# Proteome of Phocaeicola vulgatus type strain after short exposure to dicumarol, erythromycin or both

Phocaeicola vulgatus type strain cells were grown anaerobically in mGAM medium to mid-exponential phase, then exposed for 30 minutes to dicumarol, to 0.65 µM erythromycin, to both together, or left untreated. Dicumarol is an anticoagulant drug that, at sub-inhibitory doses, protects several gut Bacteroidales from macrolide antibiotics. Erythromycin is a macrolide that blocks the bacterial 50S ribosomal subunit.

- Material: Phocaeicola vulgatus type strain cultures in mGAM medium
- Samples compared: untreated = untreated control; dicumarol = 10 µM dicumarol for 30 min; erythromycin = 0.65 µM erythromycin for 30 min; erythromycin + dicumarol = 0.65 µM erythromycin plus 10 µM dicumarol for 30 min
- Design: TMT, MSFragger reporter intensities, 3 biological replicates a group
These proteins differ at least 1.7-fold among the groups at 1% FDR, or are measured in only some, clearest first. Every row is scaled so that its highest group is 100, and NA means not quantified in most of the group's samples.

gene name	protein	untreated	dicumarol	erythromycin	erythromycin + dicumarol
BVU_1673	Multidrug efflux protein	46	100	46	99
BVU_1675	Putative transport related, lipoprotein	52	100	49	99
BVU_1674	Multidrug resistance protein, AcrB/AcrD family	50	100	51	94
BVU_1055	SusD/RagB family nutrient-binding outer membrane lipoprotein	100	52	88	51
BVU_1054	Putative outer membrane protein, probably involved in nutrient binding	100	53	84	54
BVU_2158	Putative outer membrane protein, probably involved in nutrient binding	57	100	51	95
BVU_1296	DUF2975 domain-containing protein	52	100	51	97
BVU_2165	DUF4469 domain-containing protein	55	100	60	97

The three proteins of the BVU_1673–1675 RND-type efflux pump are about twice as abundant whenever dicumarol is present, with or without erythromycin. Erythromycin alone leaves them at untreated levels. The SusC/SusD-type nutrient-uptake pair BVU_1054 and BVU_1055 drops to about half with dicumarol.